**Plasma lipid species in male FVB/N mice after swim training or transverse aortic constriction**

Blood plasma was collected by cardiac puncture from adult male FVB/N mice in two experiments. In one, mice swam twice daily for four weeks, which induces physiological cardiac hypertrophy, and were compared with unexercised mice. In the other, mice had moderate or severe transverse aortic constriction, which imposes pressure overload and pathological hypertrophy, and were compared with sham-operated mice. Swim-trained mice were sampled three hours after their last session.

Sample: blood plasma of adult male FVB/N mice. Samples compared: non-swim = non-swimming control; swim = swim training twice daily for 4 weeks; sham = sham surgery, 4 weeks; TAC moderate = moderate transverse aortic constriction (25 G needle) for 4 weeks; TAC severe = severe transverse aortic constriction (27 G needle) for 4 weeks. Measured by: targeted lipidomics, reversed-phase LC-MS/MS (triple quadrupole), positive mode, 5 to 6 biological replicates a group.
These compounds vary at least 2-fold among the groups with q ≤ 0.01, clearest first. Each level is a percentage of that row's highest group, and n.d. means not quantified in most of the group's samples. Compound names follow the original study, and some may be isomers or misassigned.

LPC O-22:1: non-swim = 37, swim = 100, sham = 34, TAC moderate = 38, TAC severe = 32; SM 43:1: non-swim = 46, swim = 100, sham = 37, TAC moderate = 39, TAC severe = 42; SM 41:0: non-swim = 44, swim = 100, sham = 41, TAC moderate = 44, TAC severe = 34; SM 43:2;O2: non-swim = 45, swim = 100, sham = 42, TAC moderate = 40, TAC severe = 49; PC O-36:0: non-swim = 48, swim = 100, sham = 40, TAC moderate = 47, TAC severe = 35; Desmosterol ester 18:2: non-swim = 43, swim = 100, sham = 46, TAC moderate = 46, TAC severe = 56; DG 18:1_18:2: non-swim = 100, swim = 31, sham = 66, TAC moderate = 90, TAC severe = 70; CE 16:1: non-swim = 35, swim = 100, sham = 45, TAC moderate = 32, TAC severe = 58; Cer 18:2;O2/24:1: non-swim = 100, swim = 38, sham = 78, TAC moderate = 80, TAC severe = 84; DG 18:2_18:2: non-swim = 100, swim = 31, sham = 63, TAC moderate = 94, TAC severe = 73; TG 14:0_18:2_18:2: non-swim = 87, swim = 31, sham = 55, TAC moderate = 100, TAC severe = 65; DG 18:1_18:1: non-swim = 100, swim = 33, sham = 72, TAC moderate = 84, TAC severe = 63; DG 16:0_18:2: non-swim = 100, swim = 29, sham = 66, TAC moderate = 84, TAC severe = 63.
DG 18:2_20:4: non-swim = 100, swim = 35, sham = 77, TAC moderate = 94, TAC severe = 75; CE 16:2: non-swim = 41, swim = 100, sham = 50, TAC moderate = 37, TAC severe = 67; Desmosterol ester 20:5: non-swim = 46, swim = 100, sham = 70, TAC moderate = 50, TAC severe = 66; DG 18:1_18:3: non-swim = 100, swim = 39, sham = 60, TAC moderate = 97, TAC severe = 66; Cer 18:1;O2/24:1: non-swim = 100, swim = 48, sham = 76, TAC moderate = 85, TAC severe = 88; LPC O-20:0: non-swim = 56, swim = 100, sham = 55, TAC moderate = 61, TAC severe = 48; PC 20:0_20:4: non-swim = 100, swim = 43, sham = 67, TAC moderate = 98, TAC severe = 62; DG 18:0_18:1: non-swim = 100, swim = 37, sham = 69, TAC moderate = 78, TAC severe = 66; Cer 18:2;O2/22:0: non-swim = 100, swim = 38, sham = 57, TAC moderate = 89, TAC severe = 46; DG 18:0_18:2: non-swim = 100, swim = 34, sham = 72, TAC moderate = 80, TAC severe = 64; CE 14:0: non-swim = 53, swim = 100, sham = 49, TAC moderate = 47, TAC severe = 69; TG 18:1_18:1_22:6: non-swim = 71, swim = 44, sham = 88, TAC moderate = 89, TAC severe = 100; PE P-20:0/18:2: non-swim = 49, swim = 100, sham = 56, TAC moderate = 55, TAC severe = 46.
CE 18:3: non-swim = 48, swim = 100, sham = 57, TAC moderate = 51, TAC severe = 70; Desmosterol ester 22:6: non-swim = 39, swim = 100, sham = 53, TAC moderate = 46, TAC severe = 59; Cer 18:1;O2/22:0: non-swim = 100, swim = 43, sham = 55, TAC moderate = 86, TAC severe = 53; TG 17:0_18:1_18:1: non-swim = 94, swim = 41, sham = 78, TAC moderate = 100, TAC severe = 77; TG 18:1_18:1_18:2: non-swim = 62, swim = 39, sham = 82, TAC moderate = 77, TAC severe = 100; DG 16:0_18:1: non-swim = 100, swim = 37, sham = 74, TAC moderate = 81, TAC severe = 69; DG 16:1_18:1: non-swim = 100, swim = 35, sham = 93, TAC moderate = 65, TAC severe = 62; DG 18:1_20:4: non-swim = 99, swim = 43, sham = 93, TAC moderate = 100, TAC severe = 83; CE 20:5: non-swim = 43, swim = 100, sham = 68, TAC moderate = 50, TAC severe = 74; PE 17:0_20:4: non-swim = 84, swim = 49, sham = 66, TAC moderate = 100, TAC severe = 77; TG 18:2_18:2_20:4: non-swim = 85, swim = 46, sham = 62, TAC moderate = 100, TAC severe = 78; DG 16:0_20:4: non-swim = 100, swim = 40, sham = 73, TAC moderate = 84, TAC severe = 63; HexCer 18:1;O2/16:0: non-swim = 47, swim = 100, sham = 52, TAC moderate = 49, TAC severe = 92.
DG 16:0_22:6: non-swim = 100, swim = 42, sham = 92, TAC moderate = 98, TAC severe = 86; TG 16:0_18:2_18:2: non-swim = 88, swim = 49, sham = 54, TAC moderate = 100, TAC severe = 78; DG 14:0_18:2: non-swim = 100, swim = 41, sham = 89, TAC moderate = 94, TAC severe = 81; PC O-18:0/18:1: non-swim = 61, swim = 100, sham = 67, TAC moderate = 63, TAC severe = 49; CE 22:6: non-swim = 45, swim = 100, sham = 60, TAC moderate = 51, TAC severe = 77; CE 24:5: non-swim = 47, swim = 80, sham = 53, TAC moderate = 62, TAC severe = 100; PE P-15:0/22:6: non-swim = 100, swim = 55, sham = 50, TAC moderate = 69, TAC severe = 73.

Swim-trained plasma stands out from the other groups. Several ether lipids (LPC O-22:1, PC O-36:0, PE P-20:0/18:2), very-long-chain sphingomyelins and cholesteryl and desmosterol esters are higher, while diacylglycerols and several ceramides are lower. Because blood was drawn soon after the final swim, acute exercise may contribute to this pattern. Unexercised and sham controls also differ, for example in diacylglycerols, so each intervention is best read against its own control.